# Proteome of Castellaniella sp. MT123 grown aerobically or by denitrification at pH 5.5 and 7.5 [1-122 of 490]

Castellaniella sp. strain MT123 is a complete denitrifier isolated from acidic, nitrate-contaminated groundwater, and it grows well at mildly acidic pH. Cells were grown on lactate in a defined salts medium, either aerobically or anaerobically with nitrate as the electron acceptor, at pH 5.5 or pH 7.5, and harvested in mid-log phase. Each pH used a different buffer (MES for pH 5.5, MOPS for pH 7.5), so pH and buffer cannot be separated. The study asks how the strain adjusts to mild acidity, with attention to glutamate and branched-chain amino acid metabolism.

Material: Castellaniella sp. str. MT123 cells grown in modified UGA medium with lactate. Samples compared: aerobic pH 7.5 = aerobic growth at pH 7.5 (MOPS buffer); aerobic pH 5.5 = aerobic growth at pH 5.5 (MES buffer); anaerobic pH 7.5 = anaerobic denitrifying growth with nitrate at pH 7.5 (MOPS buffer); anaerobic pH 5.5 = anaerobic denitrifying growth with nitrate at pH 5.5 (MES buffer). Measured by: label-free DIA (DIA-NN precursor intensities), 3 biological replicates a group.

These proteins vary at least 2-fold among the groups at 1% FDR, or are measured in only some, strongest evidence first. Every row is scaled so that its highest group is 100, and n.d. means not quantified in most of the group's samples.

Mercuric reductase (GFF1236) — aerobic pH 7.5 = 3, aerobic pH 5.5 = 2, anaerobic pH 7.5 = 100, anaerobic pH 5.5 = 81
hypothetical protein (GFF767) — aerobic pH 7.5 = 43, aerobic pH 5.5 = 100, anaerobic pH 7.5 = <1, anaerobic pH 5.5 = 4
Alkylmercury lyase (GFF1237) — aerobic pH 7.5 = 5, aerobic pH 5.5 = 2, anaerobic pH 7.5 = 100, anaerobic pH 5.5 = 77
Putative cytochrome P450 YjiB (GFF136) — aerobic pH 7.5 = <1, aerobic pH 5.5 = <1, anaerobic pH 7.5 = 86, anaerobic pH 5.5 = 100
D-amino acid dehydrogenase (GFF2392) — aerobic pH 7.5 = 7, aerobic pH 5.5 = 100, anaerobic pH 7.5 = <1, anaerobic pH 5.5 = 32
hypothetical protein (GFF1232) — aerobic pH 7.5 = <1, aerobic pH 5.5 = n.d., anaerobic pH 7.5 = 100, anaerobic pH 5.5 = 44
Mercuric transport protein periplasmic component (GFF1234) — aerobic pH 7.5 = 3, aerobic pH 5.5 = 2, anaerobic pH 7.5 = 100, anaerobic pH 5.5 = 82
Putative electron transport protein YccM (GFF1529) — aerobic pH 7.5 = 4, aerobic pH 5.5 = 2, anaerobic pH 7.5 = 79, anaerobic pH 5.5 = 100
Cytochrome c-552 (GFF766) — aerobic pH 7.5 = 65, aerobic pH 5.5 = 100, anaerobic pH 7.5 = 1, anaerobic pH 5.5 = 4
putative ABC transporter ATP-binding protein YxlF (GFF1526) — aerobic pH 7.5 = 10, aerobic pH 5.5 = 3, anaerobic pH 7.5 = 90, anaerobic pH 5.5 = 100
Dimethyl sulfoxide/trimethylamine N-oxide reductase (GFF2564) — aerobic pH 7.5 = <1, aerobic pH 5.5 = 5, anaerobic pH 7.5 = 4, anaerobic pH 5.5 = 100
hypothetical protein (GFF945) — aerobic pH 7.5 = 45, aerobic pH 5.5 = 1, anaerobic pH 7.5 = 100, anaerobic pH 5.5 = 10
Leucine-, isoleucine-, valine-, threonine-, and alanine-binding protein (GFF1970) — aerobic pH 7.5 = 100, aerobic pH 5.5 = 4, anaerobic pH 7.5 = 14, anaerobic pH 5.5 = 3
Methyl-accepting chemotaxis protein IV (GFF11) — aerobic pH 7.5 = 2, aerobic pH 5.5 = 4, anaerobic pH 7.5 = 53, anaerobic pH 5.5 = 100
Leucine-, isoleucine-, valine-, threonine-, and alanine-binding protein (GFF866) — aerobic pH 7.5 = 100, aerobic pH 5.5 = <1, anaerobic pH 7.5 = 3, anaerobic pH 5.5 = 1
Solute-binding protein (GFF1451) — aerobic pH 7.5 = 100, aerobic pH 5.5 = <1, anaerobic pH 7.5 = 7, anaerobic pH 5.5 = n.d.
Copper-containing nitrite reductase (GFF2509) — aerobic pH 7.5 = 3, aerobic pH 5.5 = 5, anaerobic pH 7.5 = 50, anaerobic pH 5.5 = 100
Nitrous-oxide reductase (GFF1528) — aerobic pH 7.5 = 9, aerobic pH 5.5 = 5, anaerobic pH 7.5 = 71, anaerobic pH 5.5 = 100
Acetate kinase (GFF1578) — aerobic pH 7.5 = 32, aerobic pH 5.5 = 1, anaerobic pH 7.5 = 100, anaerobic pH 5.5 = 87
hypothetical protein (GFF6) — aerobic pH 7.5 = 100, aerobic pH 5.5 = <1, anaerobic pH 7.5 = 8, anaerobic pH 5.5 = n.d.
Protein YceI (GFF521) — aerobic pH 7.5 = 100, aerobic pH 5.5 = 2, anaerobic pH 7.5 = 44, anaerobic pH 5.5 = 6
Glutarate-semialdehyde dehydrogenase DavD (GFF664) — aerobic pH 7.5 = 3, aerobic pH 5.5 = 100, anaerobic pH 7.5 = 2, anaerobic pH 5.5 = 28
Cbb3-type cytochrome c oxidase subunit CcoN1 (GFF768) — aerobic pH 7.5 = 39, aerobic pH 5.5 = 100, anaerobic pH 7.5 = 3, anaerobic pH 5.5 = 6
Methionine import ATP-binding protein MetN 2 (GFF868) — aerobic pH 7.5 = 100, aerobic pH 5.5 = <1, anaerobic pH 7.5 = 28, anaerobic pH 5.5 = n.d.
Nitric oxide reductase subunit B (GFF76) — aerobic pH 7.5 = 3, aerobic pH 5.5 = 3, anaerobic pH 7.5 = 73, anaerobic pH 5.5 = 100
Leu/Ile/Val-binding protein (GFF2125) — aerobic pH 7.5 = 100, aerobic pH 5.5 = 8, anaerobic pH 7.5 = 27, anaerobic pH 5.5 = 2
Leucine-, isoleucine-, valine-, threonine-, and alanine-binding protein (GFF1948) — aerobic pH 7.5 = 100, aerobic pH 5.5 = 5, anaerobic pH 7.5 = 16, anaerobic pH 5.5 = 1
Long-chain-fatty-acid--CoA ligase (GFF1450) — aerobic pH 7.5 = 100, aerobic pH 5.5 = 2, anaerobic pH 7.5 = 29, anaerobic pH 5.5 = <1
hypothetical protein (GFF582) — aerobic pH 7.5 = 100, aerobic pH 5.5 = 6, anaerobic pH 7.5 = 18, anaerobic pH 5.5 = 4
Copper-containing nitrite reductase (GFF2561) — aerobic pH 7.5 = n.d., aerobic pH 5.5 = 9, anaerobic pH 7.5 = 6, anaerobic pH 5.5 = 100
Putative amino-acid ABC transporter-binding protein YhdW (GFF2457) — aerobic pH 7.5 = 100, aerobic pH 5.5 = n.d., anaerobic pH 7.5 = <1, anaerobic pH 5.5 = n.d.
Succinyl-CoA--L-malate CoA-transferase beta subunit (GFF658) — aerobic pH 7.5 = 5, aerobic pH 5.5 = 100, anaerobic pH 7.5 = 3, anaerobic pH 5.5 = 33
High-affinity branched-chain amino acid transport ATP-binding protein LivF (GFF869) — aerobic pH 7.5 = 100, aerobic pH 5.5 = n.d., anaerobic pH 7.5 = <1, anaerobic pH 5.5 = n.d.
Putative heme-dependent peroxidase (GFF538) — aerobic pH 7.5 = 4, aerobic pH 5.5 = n.d., anaerobic pH 7.5 = 74, anaerobic pH 5.5 = 100
Alkyl hydroperoxide reductase subunit C (GFF295) — aerobic pH 7.5 = 100, aerobic pH 5.5 = 88, anaerobic pH 7.5 = 15, anaerobic pH 5.5 = 8
Poly(3-hydroxyalkanoate) polymerase subunit PhaC (GFF1585) — aerobic pH 7.5 = 8, aerobic pH 5.5 = 2, anaerobic pH 7.5 = 91, anaerobic pH 5.5 = 100
Multidrug resistance protein MdtN (GFF1583) — aerobic pH 7.5 = 8, aerobic pH 5.5 = 2, anaerobic pH 7.5 = 100, anaerobic pH 5.5 = 97
Cytochrome c-555 (GFF2510) — aerobic pH 7.5 = <1, aerobic pH 5.5 = n.d., anaerobic pH 7.5 = 100, anaerobic pH 5.5 = 82
Respiratory nitrate reductase 1 beta chain (GFF1070) — aerobic pH 7.5 = 26, aerobic pH 5.5 = 8, anaerobic pH 7.5 = 100, anaerobic pH 5.5 = 83
Lipopolysaccharide export system ATP-binding protein LptB (GFF660) — aerobic pH 7.5 = 6, aerobic pH 5.5 = 100, anaerobic pH 7.5 = 1, anaerobic pH 5.5 = 20
Acetoacetyl-CoA reductase (GFF1580) — aerobic pH 7.5 = 26, aerobic pH 5.5 = 5, anaerobic pH 7.5 = 100, anaerobic pH 5.5 = 94
Leucine-, isoleucine-, valine-, threonine-, and alanine-binding protein (GFF2848) — aerobic pH 7.5 = 100, aerobic pH 5.5 = 2, anaerobic pH 7.5 = 7, anaerobic pH 5.5 = 7
Acetyl-coenzyme A synthetase (GFF1346) — aerobic pH 7.5 = 100, aerobic pH 5.5 = 6, anaerobic pH 7.5 = 10, anaerobic pH 5.5 = n.d.
Thiosulfate dehydrogenase (GFF184) — aerobic pH 7.5 = n.d., aerobic pH 5.5 = 4, anaerobic pH 7.5 = 40, anaerobic pH 5.5 = 100
hypothetical protein (GFF983) — aerobic pH 7.5 = 100, aerobic pH 5.5 = n.d., anaerobic pH 7.5 = 2, anaerobic pH 5.5 = n.d.
L-cystine-binding protein FliY (GFF2646) — aerobic pH 7.5 = 100, aerobic pH 5.5 = 1, anaerobic pH 7.5 = 7, anaerobic pH 5.5 = n.d.
hypothetical protein (GFF847) — aerobic pH 7.5 = 50, aerobic pH 5.5 = 5, anaerobic pH 7.5 = 100, anaerobic pH 5.5 = 16
hypothetical protein (GFF1112) — aerobic pH 7.5 = 31, aerobic pH 5.5 = 3, anaerobic pH 7.5 = 100, anaerobic pH 5.5 = 87
CRISPR-associated protein Csy2 (GFF1274) — aerobic pH 7.5 = 55, aerobic pH 5.5 = 2, anaerobic pH 7.5 = 100, anaerobic pH 5.5 = 12
Glutamate-1-semialdehyde 2,1-aminomutase (GFF2729) — aerobic pH 7.5 = 100, aerobic pH 5.5 = n.d., anaerobic pH 7.5 = 6, anaerobic pH 5.5 = 2
L-cystine-binding protein FliY (GFF614) — aerobic pH 7.5 = 100, aerobic pH 5.5 = 11, anaerobic pH 7.5 = 42, anaerobic pH 5.5 = 8
Hercynine oxygenase (GFF2508) — aerobic pH 7.5 = 2, aerobic pH 5.5 = n.d., anaerobic pH 7.5 = 97, anaerobic pH 5.5 = 100
Carbon starvation protein A (GFF2383) — aerobic pH 7.5 = 7, aerobic pH 5.5 = 100, anaerobic pH 7.5 = 48, anaerobic pH 5.5 = 46
C4-dicarboxylate-binding periplasmic protein DctP (GFF1842) — aerobic pH 7.5 = 100, aerobic pH 5.5 = 10, anaerobic pH 7.5 = 52, anaerobic pH 5.5 = 10
Hydroxymethylglutaryl-CoA lyase YngG (GFF657) — aerobic pH 7.5 = 2, aerobic pH 5.5 = 100, anaerobic pH 7.5 = 3, anaerobic pH 5.5 = 29
4,5-DOPA dioxygenase extradiol (GFF2409) — aerobic pH 7.5 = 100, aerobic pH 5.5 = 65, anaerobic pH 7.5 = 14, anaerobic pH 5.5 = 6
Ferredoxin-dependent glutamate synthase 1 (GFF2937) — aerobic pH 7.5 = 9, aerobic pH 5.5 = 100, anaerobic pH 7.5 = 28, anaerobic pH 5.5 = 57
Leu/Ile/Val-binding protein (GFF662) — aerobic pH 7.5 = 17, aerobic pH 5.5 = 100, anaerobic pH 7.5 = 7, anaerobic pH 5.5 = 19
GTP 3',8-cyclase (GFF1084) — aerobic pH 7.5 = 30, aerobic pH 5.5 = 6, anaerobic pH 7.5 = 100, anaerobic pH 5.5 = 83
Ferrous iron permease EfeU (GFF1596) — aerobic pH 7.5 = 81, aerobic pH 5.5 = 100, anaerobic pH 7.5 = 6, anaerobic pH 5.5 = 43
PE-PGRS family protein PE PGRS18 (GFF2055) — aerobic pH 7.5 = 100, aerobic pH 5.5 = 7, anaerobic pH 7.5 = 84, anaerobic pH 5.5 = 96
High-affinity branched-chain amino acid transport ATP-binding protein LivF (GFF659) — aerobic pH 7.5 = 6, aerobic pH 5.5 = 100, anaerobic pH 7.5 = 2, anaerobic pH 5.5 = 23
Copper-transporting P-type ATPase (GFF2059) — aerobic pH 7.5 = 100, aerobic pH 5.5 = 4, anaerobic pH 7.5 = 73, anaerobic pH 5.5 = 76
NAD(P) transhydrogenase subunit alpha part 1 (GFF2265) — aerobic pH 7.5 = 100, aerobic pH 5.5 = 16, anaerobic pH 7.5 = 30, anaerobic pH 5.5 = 6
Cytochrome bd-I ubiquinol oxidase subunit 2 (GFF919) — aerobic pH 7.5 = 100, aerobic pH 5.5 = 3, anaerobic pH 7.5 = 4, anaerobic pH 5.5 = 6
FAD:protein FMN transferase (GFF1523) — aerobic pH 7.5 = 11, aerobic pH 5.5 = 7, anaerobic pH 7.5 = 100, anaerobic pH 5.5 = 71
hypothetical protein (GFF946) — aerobic pH 7.5 = 23, aerobic pH 5.5 = n.d., anaerobic pH 7.5 = 100, anaerobic pH 5.5 = 2
hypothetical protein (GFF943) — aerobic pH 7.5 = 29, aerobic pH 5.5 = 3, anaerobic pH 7.5 = 100, anaerobic pH 5.5 = 5
Serine hydroxymethyltransferase (GFF174) — aerobic pH 7.5 = 100, aerobic pH 5.5 = 5, anaerobic pH 7.5 = 12, anaerobic pH 5.5 = n.d.
Daunorubicin/doxorubicin resistance ATP-binding protein DrrA (GFF580) — aerobic pH 7.5 = 100, aerobic pH 5.5 = 9, anaerobic pH 7.5 = 17, anaerobic pH 5.5 = 2
Leu/Ile/Val-binding protein (GFF590) — aerobic pH 7.5 = 100, aerobic pH 5.5 = 27, anaerobic pH 7.5 = 38, anaerobic pH 5.5 = 14
TRAP-T-associated universal stress protein TeaD (GFF1083) — aerobic pH 7.5 = 32, aerobic pH 5.5 = 12, anaerobic pH 7.5 = 100, anaerobic pH 5.5 = 79
NAD(P) transhydrogenase subunit beta (GFF2267) — aerobic pH 7.5 = 100, aerobic pH 5.5 = 7, anaerobic pH 7.5 = 37, anaerobic pH 5.5 = 4
3-hydroxybenzoate 4-monooxygenase (GFF1949) — aerobic pH 7.5 = 100, aerobic pH 5.5 = 10, anaerobic pH 7.5 = 17, anaerobic pH 5.5 = 4
Glutamate synthase (GFF2936) — aerobic pH 7.5 = 8, aerobic pH 5.5 = 100, anaerobic pH 7.5 = 30, anaerobic pH 5.5 = 60
L-fuconate dehydratase (GFF2647) — aerobic pH 7.5 = 100, aerobic pH 5.5 = 2, anaerobic pH 7.5 = 7, anaerobic pH 5.5 = n.d.
Glutamate/aspartate import solute-binding protein (GFF926) — aerobic pH 7.5 = 100, aerobic pH 5.5 = 18, anaerobic pH 7.5 = 46, anaerobic pH 5.5 = 17
CRISPR-associated protein Csy3 (GFF1275) — aerobic pH 7.5 = 71, aerobic pH 5.5 = 3, anaerobic pH 7.5 = 100, anaerobic pH 5.5 = 30
Leu/Ile/Val-binding protein (GFF2136) — aerobic pH 7.5 = 100, aerobic pH 5.5 = n.d., anaerobic pH 7.5 = 10, anaerobic pH 5.5 = 3
hypothetical protein (GFF177) — aerobic pH 7.5 = 9, aerobic pH 5.5 = n.d., anaerobic pH 7.5 = 100, anaerobic pH 5.5 = 85
Leucine-, isoleucine-, valine-, threonine-, and alanine-binding protein (GFF586) — aerobic pH 7.5 = 100, aerobic pH 5.5 = 2, anaerobic pH 7.5 = 9, anaerobic pH 5.5 = 2
High-affinity branched-chain amino acid transport ATP-binding protein LivF (GFF581) — aerobic pH 7.5 = 100, aerobic pH 5.5 = 7, anaerobic pH 7.5 = 20, anaerobic pH 5.5 = 3
Glutamine-binding periplasmic protein (GFF792) — aerobic pH 7.5 = 100, aerobic pH 5.5 = 15, anaerobic pH 7.5 = 34, anaerobic pH 5.5 = 19
High-affinity branched-chain amino acid transport ATP-binding protein LivF (GFF2121) — aerobic pH 7.5 = 100, aerobic pH 5.5 = 22, anaerobic pH 7.5 = 13, anaerobic pH 5.5 = 3
Ferric enterobactin receptor (GFF102) — aerobic pH 7.5 = n.d., aerobic pH 5.5 = n.d., anaerobic pH 7.5 = 4, anaerobic pH 5.5 = 100
hypothetical protein (GFF1816) — aerobic pH 7.5 = 100, aerobic pH 5.5 = 8, anaerobic pH 7.5 = 36, anaerobic pH 5.5 = n.d.
Aliphatic sulfonates import ATP-binding protein SsuB (GFF1871) — aerobic pH 7.5 = 82, aerobic pH 5.5 = 100, anaerobic pH 7.5 = 8, anaerobic pH 5.5 = 8
Putative L-lactate dehydrogenase operon regulatory protein (GFF2289) — aerobic pH 7.5 = 100, aerobic pH 5.5 = 38, anaerobic pH 7.5 = 49, anaerobic pH 5.5 = 11
Spermidine/putrescine-binding periplasmic protein (GFF1561) — aerobic pH 7.5 = 100, aerobic pH 5.5 = 5, anaerobic pH 7.5 = 10, anaerobic pH 5.5 = n.d.
Spermidine/putrescine-binding periplasmic protein (GFF1363) — aerobic pH 7.5 = 100, aerobic pH 5.5 = n.d., anaerobic pH 7.5 = 2, anaerobic pH 5.5 = n.d.
Acyl-CoA dehydrogenase (GFF1637) — aerobic pH 7.5 = 100, aerobic pH 5.5 = 5, anaerobic pH 7.5 = 38, anaerobic pH 5.5 = 6
Nitrate transport protein NrtA (GFF1872) — aerobic pH 7.5 = 100, aerobic pH 5.5 = 80, anaerobic pH 7.5 = 19, anaerobic pH 5.5 = 14
Solute-binding protein (GFF2685) — aerobic pH 7.5 = 100, aerobic pH 5.5 = 12, anaerobic pH 7.5 = 39, anaerobic pH 5.5 = 6
Methyl-accepting chemotaxis protein II (GFF41) — aerobic pH 7.5 = 100, aerobic pH 5.5 = 5, anaerobic pH 7.5 = 36, anaerobic pH 5.5 = 5
putative D,D-dipeptide-binding periplasmic protein DdpA (GFF2945) — aerobic pH 7.5 = 100, aerobic pH 5.5 = 17, anaerobic pH 7.5 = 26, anaerobic pH 5.5 = 10
Respiratory nitrate reductase 1 alpha chain (GFF1069) — aerobic pH 7.5 = 34, aerobic pH 5.5 = 18, anaerobic pH 7.5 = 100, anaerobic pH 5.5 = 83
Outer membrane protein OprM (GFF85) — aerobic pH 7.5 = 3, aerobic pH 5.5 = 47, anaerobic pH 7.5 = 36, anaerobic pH 5.5 = 100
hypothetical protein (GFF996) — aerobic pH 7.5 = 100, aerobic pH 5.5 = n.d., anaerobic pH 7.5 = 2, anaerobic pH 5.5 = n.d.
Leucine-, isoleucine-, valine-, threonine-, and alanine-binding protein (GFF1976) — aerobic pH 7.5 = 100, aerobic pH 5.5 = 16, anaerobic pH 7.5 = 28, anaerobic pH 5.5 = 13
Putative universal stress protein (GFF683) — aerobic pH 7.5 = 57, aerobic pH 5.5 = 13, anaerobic pH 7.5 = 100, anaerobic pH 5.5 = 53
TRAP-T-associated universal stress protein TeaD (GFF93) — aerobic pH 7.5 = 47, aerobic pH 5.5 = 10, anaerobic pH 7.5 = 100, anaerobic pH 5.5 = 76
Catalase (GFF2984) — aerobic pH 7.5 = 100, aerobic pH 5.5 = 15, anaerobic pH 7.5 = 45, anaerobic pH 5.5 = 23
Arginine-binding extracellular protein ArtP (GFF499) — aerobic pH 7.5 = 100, aerobic pH 5.5 = 18, anaerobic pH 7.5 = 41, anaerobic pH 5.5 = 5
hypothetical protein (GFF1785) — aerobic pH 7.5 = 7, aerobic pH 5.5 = 100, anaerobic pH 7.5 = 14, anaerobic pH 5.5 = 46
hypothetical protein (GFF1524) — aerobic pH 7.5 = 10, aerobic pH 5.5 = 6, anaerobic pH 7.5 = 91, anaerobic pH 5.5 = 100
sn-glycerol-3-phosphate-binding periplasmic protein UgpB (GFF125) — aerobic pH 7.5 = 43, aerobic pH 5.5 = 100, anaerobic pH 7.5 = 62, anaerobic pH 5.5 = 9
Alcohol dehydrogenase [acceptor] (GFF663) — aerobic pH 7.5 = 7, aerobic pH 5.5 = 100, anaerobic pH 7.5 = 6, anaerobic pH 5.5 = 37
Glutamate dehydrogenase (GFF861) — aerobic pH 7.5 = 100, aerobic pH 5.5 = 19, anaerobic pH 7.5 = 34, anaerobic pH 5.5 = 24
Leucine-, isoleucine-, valine-, threonine-, and alanine-binding protein (GFF1489) — aerobic pH 7.5 = 100, aerobic pH 5.5 = n.d., anaerobic pH 7.5 = 7, anaerobic pH 5.5 = n.d.
hypothetical protein (GFF2207) — aerobic pH 7.5 = 30, aerobic pH 5.5 = 15, anaerobic pH 7.5 = 100, anaerobic pH 5.5 = 100
Ubiquinone biosynthesis O-methyltransferase (GFF534) — aerobic pH 7.5 = 14, aerobic pH 5.5 = 16, anaerobic pH 7.5 = 83, anaerobic pH 5.5 = 100
Alcohol dehydrogenase cytochrome c subunit (GFF183) — aerobic pH 7.5 = 2, aerobic pH 5.5 = 11, anaerobic pH 7.5 = 26, anaerobic pH 5.5 = 100
Soluble lytic murein transglycosylase (GFF2547) — aerobic pH 7.5 = 94, aerobic pH 5.5 = 92, anaerobic pH 7.5 = 100, anaerobic pH 5.5 = 9
N utilization substance protein B (GFF2256) — aerobic pH 7.5 = 100, aerobic pH 5.5 = 16, anaerobic pH 7.5 = 20, anaerobic pH 5.5 = 14
hypothetical protein (GFF921) — aerobic pH 7.5 = 100, aerobic pH 5.5 = 7, anaerobic pH 7.5 = 6, anaerobic pH 5.5 = 13
Cytochrome c-554(548) (GFF345) — aerobic pH 7.5 = 100, aerobic pH 5.5 = 13, anaerobic pH 7.5 = 3, anaerobic pH 5.5 = n.d.
34 kDa membrane antigen (GFF1594) — aerobic pH 7.5 = 69, aerobic pH 5.5 = 100, anaerobic pH 7.5 = 13, anaerobic pH 5.5 = 34
L-talarate/galactarate dehydratase (GFF991) — aerobic pH 7.5 = 100, aerobic pH 5.5 = 25, anaerobic pH 7.5 = 20, anaerobic pH 5.5 = 12
L-cystine-binding protein FliY (GFF2794) — aerobic pH 7.5 = 100, aerobic pH 5.5 = 22, anaerobic pH 7.5 = 35, anaerobic pH 5.5 = 15
Anaerobic ribonucleoside-triphosphate reductase (GFF150) — aerobic pH 7.5 = n.d., aerobic pH 5.5 = n.d., anaerobic pH 7.5 = 100, anaerobic pH 5.5 = 2
Phytochrome-like protein cph2 (GFF1240) — aerobic pH 7.5 = 5, aerobic pH 5.5 = 6, anaerobic pH 7.5 = 100, anaerobic pH 5.5 = 84
5-methyltetrahydropteroyltriglutamate--homocystei ne methyltransferase (GFF1726) — aerobic pH 7.5 = 4, aerobic pH 5.5 = 40, anaerobic pH 7.5 = 100, anaerobic pH 5.5 = n.d.

Denitrification enzymes, including copper-containing nitrite reductase, nitrous-oxide reductase and nitric oxide reductase subunit B, are highest in the anaerobic nitrate-grown cultures, as expected for nitrate respiration. Several periplasmic binding proteins for leucine, isoleucine and valine are highest in aerobic cells at pH 7.5 and much lower at pH 5.5. Mercury-resistance proteins (mercuric reductase, alkylmercury lyase and a periplasmic mercury transport component) are highest under anaerobic growth.